Lipidome of wild-type and TRIF-deficient mouse bone marrow-derived macrophages after TLR2, TLR3 or TLR4 stimulation

Bone marrow-derived macrophages from wild-type or TRIF-knockout C57BL/6J mice were left untreated (media change) or stimulated for 48 h with ligands for TLR2, TLR3 or TLR4. TRIF is the adaptor that carries all TLR3 signalling and the MyD88-independent arm of TLR4 signalling, while TLR2 signals through MyD88 alone. Lipids were measured by direct-infusion shotgun lipidomics.

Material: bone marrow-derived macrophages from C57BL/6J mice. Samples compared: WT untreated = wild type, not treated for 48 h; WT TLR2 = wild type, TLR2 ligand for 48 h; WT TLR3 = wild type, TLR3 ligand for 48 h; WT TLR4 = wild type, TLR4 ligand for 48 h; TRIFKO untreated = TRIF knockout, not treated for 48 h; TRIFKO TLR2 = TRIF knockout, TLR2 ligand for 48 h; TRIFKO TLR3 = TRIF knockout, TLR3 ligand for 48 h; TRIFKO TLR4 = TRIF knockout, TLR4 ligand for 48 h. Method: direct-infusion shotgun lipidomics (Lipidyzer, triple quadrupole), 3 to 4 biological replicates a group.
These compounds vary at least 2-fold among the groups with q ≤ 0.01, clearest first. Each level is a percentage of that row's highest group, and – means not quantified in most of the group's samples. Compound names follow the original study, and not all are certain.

metabolite	WT untreated	WT TLR2	WT TLR3	WT TLR4	TRIFKO untreated	TRIFKO TLR2	TRIFKO TLR3	TRIFKO TLR4
TG 16:0_33:1	3	41	33	100	3	36	16	74
TG 18:1_31:0	2	40	33	100	3	35	17	68
TG 16:0_31:0	2	29	22	100	2	24	16	42
TG 16:0_33:0	2	22	29	100	3	19	14	33
TG 16:0_30:0	2	22	32	100	3	18	12	31
TG 14:0_32:0	2	22	34	100	3	20	11	35
TG 18:0_33:0	3	18	37	100	4	15	15	27
TG 14:0_34:1	3	32	39	100	3	27	12	58
TG 18:0_30:0	3	19	47	100	3	17	13	28
TG 18:0_33:1	3	27	44	100	4	25	16	56
TG 18:1_33:0	3	27	42	100	4	26	14	53
TG 18:0_31:0	3	22	26	100	3	19	15	31
TG 16:0_35:1	4	28	46	100	5	26	14	52
TG 18:1_33:1	5	45	47	91	5	43	17	100
CE 18:1	4	4	100	39	5	3	15	6
TG 16:0_35:0	3	20	40	100	4	17	14	29
TG 14:0_34:0	3	19	43	100	3	16	12	28
TG 16:0_32:1	4	35	33	100	4	33	16	59
TG 16:0_32:0	4	23	33	100	4	21	19	28
TG 15:0_34:1	3	35	31	100	4	32	16	59
TG 18:1_30:0	3	31	42	100	4	29	12	58
TG 14:0_36:1	5	25	56	100	5	23	13	45
TG 16:0_34:1	5	30	36	100	6	27	17	46
TG 18:0_32:0	5	19	44	100	6	17	19	24
TG 16:0_34:0	5	22	42	100	6	19	19	26
TG 16:0_36:7	4	18	40	100	4	18	14	30
TG 16:0_38:5	5	10	84	100	6	11	11	26
TG 20:4_34:0	4	7	61	100	5	7	9	15
TG 22:6_34:0	4	6	100	93	5	6	8	15
TG 18:1_32:0	6	30	43	100	6	28	17	48
TG 16:0_34:2	6	39	43	100	6	38	17	71
TG 16:1_32:0	5	39	31	100	7	34	17	60
TG 17:0_32:0	4	21	36	100	6	18	16	30
TG 16:0_35:2	7	44	56	89	8	44	18	100
TG 18:0_38:5	5	7	100	95	7	7	9	19
TG 20:1_32:0	5	31	55	100	6	27	19	44
TG 18:0_32:1	6	29	47	100	7	26	15	44
TG 18:0_35:1	6	18	55	100	6	18	16	35
TG 16:0_36:1	7	24	49	100	8	22	17	39
TG 18:1_32:1	7	50	47	100	7	46	17	96
TG 14:0_36:2	5	38	60	100	6	33	13	81
TG 20:4_36:1	6	8	90	100	9	10	8	27
TG 16:0_36:0	6	19	53	100	7	18	19	25
TG 22:5_34:1	5	12	100	74	7	13	11	30
TG 22:6_34:1	6	12	100	98	8	13	13	34
TG 17:0_34:1	7	30	41	100	8	27	19	44
TG 16:0_36:3	6	18	83	100	7	18	13	39
TG 16:0_38:1	6	23	61	100	7	22	15	39
TG 16:0_37:1	7	23	59	100	7	24	15	43
TG 18:0_36:3	7	11	100	93	8	11	11	28
TG 18:1_35:0	5	22	59	100	5	20	18	46
TG 16:0_36:2	7	32	51	100	8	31	16	67
TG 18:0_38:4	6	6	100	91	8	8	9	17
TG 16:1_34:1	8	53	38	100	9	48	19	88
TG 18:0_34:1	8	24	53	100	9	22	18	38
TG 18:1_34:1	9	38	49	100	9	37	17	77
TG 22:5_34:0	4	6	100	82	5	7	9	15
TG 18:1_35:1	8	32	60	100	9	31	19	62
TG 16:0_38:4	5	10	88	100	7	9	12	25
PE P-16:0/16:1	19	100	8	25	21	98	38	90
TG 18:1_34:0	8	26	55	100	9	24	18	43
TG 18:0_34:0	8	17	56	100	9	17	19	24
TG 18:1_38:5	6	14	100	82	9	13	12	37
PE 16:0/16:1	13	100	9	35	13	96	51	84
TG 18:2_34:0	7	14	93	100	10	15	14	32
TG 20:1_34:1	8	36	68	100	9	34	18	75
PE P-18:1/16:1	30	98	9	22	31	100	33	91
TG 16:0_38:2	8	31	75	100	8	29	18	60
TG 18:0_36:1	9	17	65	100	11	17	17	31
TG 16:1_34:0	9	37	48	100	9	33	21	50
TG 20:4_34:1	6	12	69	100	7	12	11	27
TG 16:0_38:3	8	14	100	94	8	14	13	33
TG 18:0_34:2	8	26	61	100	9	27	16	53
TG 18:1_36:0	9	20	63	100	10	20	16	35
TG 18:0_36:2	9	22	71	100	11	21	15	47
TG 18:1_36:1	9	26	65	100	11	26	16	58
TG 20:1_34:0	9	27	77	100	9	26	21	41
TG 18:1_34:2	10	46	57	97	11	47	17	100
TG 16:0_37:2	7	33	70	100	9	30	18	76
TG 17:0_34:0	6	17	43	100	6	17	16	25
TG 18:2_34:1	9	23	89	100	10	23	16	50
TG 18:1_36:2	11	38	66	98	13	39	17	100
PE 18:1/16:1	22	97	11	36	24	100	53	87
TG 18:1_36:3	8	18	100	84	10	18	14	45
CE 16:0	10	12	100	56	11	8	23	12
TG 18:1_38:4	7	10	100	81	9	10	10	33
TG 18:0_38:2	11	21	94	100	12	23	17	43
TG 17:0_36:1	9	22	48	100	10	20	18	34
TG 18:1_38:3	9	12	100	71	10	12	11	34
TG 20:1_36:1	10	27	91	100	11	28	18	61
TG 16:1_36:2	9	45	47	80	10	44	17	100
TG 16:1_36:1	10	41	61	100	12	36	20	72
TG 18:1_38:2	13	37	98	100	14	35	19	94
TG 20:1_36:2	12	34	100	100	14	34	18	92
TG 20:2_34:1	9	17	100	62	11	18	16	38
TG 20:3_34:1	9	15	100	66	9	15	15	28
TG 18:0_36:0	8	17	61	100	11	19	24	33
HexCer 18:1;O2/16:0	15	100	28	49	17	83	40	73
TG 16:1_32:1	7	58	35	89	9	52	18	100
TG 17:0_36:2	9	31	46	100	11	28	19	49
PE O-16:0/18:1	27	100	17	47	29	97	84	90
TG 16:1_36:0	13	37	55	100	13	27	21	49
PC 16:0/14:1	13	100	30	54	14	99	72	71
PC 14:0/14:0	21	100	32	97	24	90	64	80
PE P-16:0/18:1	31	94	18	48	34	93	69	100
PE P-18:1/18:1	35	87	18	39	40	92	48	100
PE 18:0/16:1	19	94	22	48	22	98	66	100
LPE 16:0	34	97	19	58	40	94	100	77
PE 18:1/18:1	41	94	17	48	44	95	71	100
PE 14:0/18:1	23	96	19	59	24	93	64	100
PC 18:1/16:1	31	100	24	43	33	96	63	87
PE 18:1/14:1	28	90	18	55	29	98	71	100
CE 16:1	14	19	100	57	16	12	35	21
CE 20:4	18	20	100	34	19	12	32	18
CE 18:2	16	18	100	36	18	13	28	19
PC 14:0/16:1	29	100	27	54	29	94	69	87
PE P-18:0/16:1	35	100	22	40	39	100	48	93
LPE 18:1	45	93	24	57	47	93	100	85
PC 16:0/16:1	29	100	26	60	31	90	74	82
PC 18:0/20:4	38	23	100	71	47	26	56	32
PE P-16:0/16:0	76	95	18	49	87	100	61	88
PC 18:0/16:1	27	99	35	76	30	99	87	100
Cer 18:1;O2/24:0	25	63	75	100	30	61	66	58
HexCer with a 24:1 acyl chain	25	100	55	62	27	87	36	77
PE 16:0/18:1	31	96	24	65	35	98	82	100
PE 16:0/18:2	20	100	24	74	25	96	96	89
PE O-16:0/16:0	27	96	16	54	31	100	100	65
PE O-18:0/16:1	24	100	26	51	26	96	62	85
PE P-16:1/18:1	27	86	17	40	30	89	58	100
PE 18:1/18:2	37	100	19	53	38	98	82	92
PE P-16:0/18:0	33	89	24	52	36	85	71	100
PE O-16:0/20:1	33	78	22	48	34	73	100	66
PE P-16:0/18:2	31	100	22	59	34	100	57	95
PC 14:0/18:1	31	100	64	89	36	96	85	96
PE P-18:1/18:2	30	100	22	48	34	95	41	97
HexCer with a 24:0 acyl chain	28	100	47	72	32	86	63	79
PE P-18:1/16:0	87	89	27	35	100	100	47	92
Cer 18:1;O2/16:0	29	75	78	100	35	71	78	81
HexCer with a 22:1 acyl chain	25	100	31	37	25	89	31	72
PC 16:0/18:2	34	70	74	100	39	71	99	74
PE 16:0/20:4	27	100	30	82	28	96	97	84
PC 14:0/20:4	24	30	100	62	27	33	55	36
Cer 18:1;O2/24:1	30	50	100	89	33	47	49	49
PC 17:0/18:1	29	64	65	100	36	64	75	73
PE 18:2/16:1	28	100	20	51	28	91	58	89
PC 18:0/18:2	35	52	91	100	43	52	90	65
Cer 18:1;O2/22:0	32	74	97	100	37	70	76	69
PC 16:0/18:1	36	97	64	100	42	94	92	93
PC 16:0/22:4	26	38	100	65	32	39	53	41
PC 18:0/22:5	33	27	100	83	44	31	56	34
HexCer 18:1;O2/18:0	29	100	36	61	33	82	49	86
DG 16:0_16:1	34	100	32	43	30	88	70	81
PC 18:0/18:1	36	73	66	100	43	73	87	84
PE P-18:0/16:0	75	100	28	50	89	100	57	88
PE 16:0/22:4	27	78	42	81	29	86	100	69
HexCer with a 22:0 acyl chain	33	100	55	65	35	83	66	76
PC 16:0/20:4	36	41	100	83	45	42	75	46
PE O-16:0/18:2	28	92	24	58	35	100	72	80
PC 14:0/18:2	34	84	100	94	38	78	96	81
PC 15:0/16:1	30	100	33	71	29	88	70	84
PC 16:0/14:0	43	100	38	78	50	95	55	77
PE P-18:1/20:1	47	83	30	47	54	87	65	100
PC 16:0/20:1	36	83	100	97	41	87	86	88
PC 16:0/22:6	38	49	88	100	37	52	76	49
PE 18:0/18:2	32	86	58	89	37	86	100	93
PC 16:0/22:5	31	39	100	81	39	44	70	48
Cer 18:1;O2/20:0	32	80	83	100	39	74	66	83
LPC 16:1	42	83	29	41	40	84	90	100
PE P-18:0/18:1	46	96	36	74	51	96	77	100
PE 18:0/16:0	35	88	32	63	37	91	74	100
LPE 18:0	42	65	38	61	49	67	100	64
PC 17:0/16:1	30	95	38	75	31	99	78	100
PC 18:0/20:3	54	39	100	85	66	34	77	46
HexCer 18:1;O2/20:0	37	100	49	65	36	83	58	72
PE 16:0/16:0	34	99	40	57	41	100	56	91
Cer 18:1;O2/18:0	34	80	96	100	44	82	82	88
PE P-18:1/18:0	45	82	26	45	53	86	57	100
PE P-16:0/20:1	47	90	36	68	48	87	100	98
PC 18:0/22:6	33	37	100	100	43	42	62	36
TG 14:1_34:1	29	78	100	86	26	67	48	96
SM 18:1;O2/20:0	47	100	44	66	50	96	88	92
PE 18:0/22:4	34	64	88	97	41	72	100	70
PE 16:0/20:2	45	85	25	65	48	83	100	83
PC 18:0/18:0	36	69	71	100	46	62	87	80
PC 15:0/18:1	39	86	90	100	49	85	86	90
PE O-18:0/18:1	41	95	55	93	48	96	100	100
Cer 18:0;O2/24:0	30	66	75	100	30	68	70	72
LPC 16:0	56	70	39	73	64	65	100	69
PC 18:0/22:4	31	29	100	71	42	37	51	41
PE 18:1/20:4	48	100	35	59	49	95	85	82
PC 18:1/20:4	53	41	100	59	64	43	71	47
PE 18:1/20:1	52	90	35	55	58	95	78	100
PC 18:0/20:0	31	41	100	51	40	37	57	38
PC 18:0/20:1	32	69	53	100	40	70	77	75
PE O-18:0/16:0	62	100	35	64	72	95	72	78
PE P-18:0/18:0	40	100	39	81	45	96	83	98
PC 18:1/20:1	39	81	70	87	48	80	82	100
DG 16:0_18:1	37	100	64	61	39	88	99	86
PE 18:0/18:1	43	85	57	90	50	89	93	100
PC 16:0/18:0	46	87	79	100	55	82	86	85
PE 17:0/20:4	35	92	53	100	39	73	96	79
FA 12:0	37	60	100	65	46	54	69	57
TG 12:0_24:0	34	82	70	81	43	61	67	100
PC 20:0/18:1	36	79	85	100	42	80	89	85
PE O-18:0/18:2	39	99	73	100	43	95	100	96
SM 18:1;O2/14:0	48	73	45	61	55	78	100	76
DG 18:0_18:1	34	80	63	70	38	79	100	86
SM 18:1;O2/24:0	52	80	49	72	62	81	100	86
PE 16:0/20:1	41	88	43	73	43	88	100	92
PC 16:0/20:3	47	55	92	93	55	51	100	60
PC 16:0/20:5	38	47	74	100	39	59	99	59
TG 12:0_34:1	26	96	65	100	33	65	68	82
PE P-18:0/18:2	44	100	44	84	48	99	66	99
PE 17:0/18:1	40	96	50	94	45	94	100	86
SM 18:1;O2/26:0	47	88	74	93	58	87	100	90
Cer 18:1;O2/22:1	40	95	100	84	45	92	69	96
PE P-18:1/20:2	72	93	35	49	71	100	71	98
PC 14:0/20:1	33	84	100	94	42	70	89	85
SM 18:1;O2/16:0	49	77	54	63	54	80	100	82
PC 14:0/20:3	37	54	100	70	43	48	82	57
PC 16:0/20:2	45	70	89	100	52	77	97	81
PE O-16:0/20:2	44	72	31	50	43	69	100	59
LPC 18:0	59	49	50	77	69	49	100	52
PE 18:0/20:4	40	74	59	83	45	77	100	70
FA 15:0	45	78	100	80	59	77	86	67
PE 18:1/20:2	91	99	36	57	98	92	100	93
PC 16:0/16:0	74	100	49	85	93	97	69	83
LPC 18:1	57	62	40	61	61	63	100	83
PC 18:1/22:4	40	38	100	53	47	43	59	43
FA 14:0	49	98	100	94	63	93	94	88
PE P-16:0/20:2	59	88	42	53	63	87	100	86
PC 18:2/16:1	50	100	59	60	57	98	93	96
Cer 18:0;O2/16:0	35	80	68	100	42	79	80	96
DG 18:1_18:1	52	95	46	48	54	92	89	100
FA 17:0	49	76	100	89	67	73	99	70
PE O-18:0/18:0	44	76	73	85	46	73	100	82
DG 14:0_18:1	35	100	85	66	47	93	67	86
TG 12:0_36:1	42	71	86	100	46	57	88	61
TG 14:1_36:1	42	54	100	80	47	56	63	62
PC 16:0/18:3	43	73	52	84	45	68	100	57
PE 18:0/15:0	38	80	75	100	49	76	56	77
TG 18:2_35:2	49	69	100	100	56	75	76	78
Cer 18:0;O2/24:1	36	70	100	88	46	67	77	80
PE P-16:0/22:1	69	92	47	68	75	83	100	91
PC 18:1/22:5	47	51	100	70	57	50	72	53
PE P-16:0/22:4	47	73	58	69	52	78	100	73
FA 14:1	50	71	100	68	50	53	76	60
PE 18:0/17:0	46	79	69	100	40	83	70	93
PE O-18:0/22:4	48	57	100	81	57	66	93	53
PE O-16:0/22:4	45	61	52	52	50	67	100	54
PE P-16:0/22:2	72	82	45	53	69	73	100	76
PC 18:0/20:2	52	50	59	100	62	50	88	66
PC 18:2/20:4	52	50	100	52	73	43	61	39
FA 20:5	36	57	48	31	30	100	35	32
TG 12:0_36:2	39	100	44	68	45	74	68	70
FA 20:0	44	73	100	77	64	67	88	71
FA 22:2	62	82	74	46	55	100	58	48

Triacylglycerols dominate the top of the list. They rise most after TLR4 stimulation and more modestly after TLR2 or TLR3. In TRIF-deficient cells the TLR3 increase is reduced, roughly halved for most, and the TLR4 increase is mostly reduced, while the TLR2 response is similar in both genotypes. TG names give one identified acyl chain plus the summed composition of the other two, and triacylglycerols with polyunsaturated chains (22:6, 22:5) as well as CE 18:1 peak after TLR3 stimulation in wild-type cells.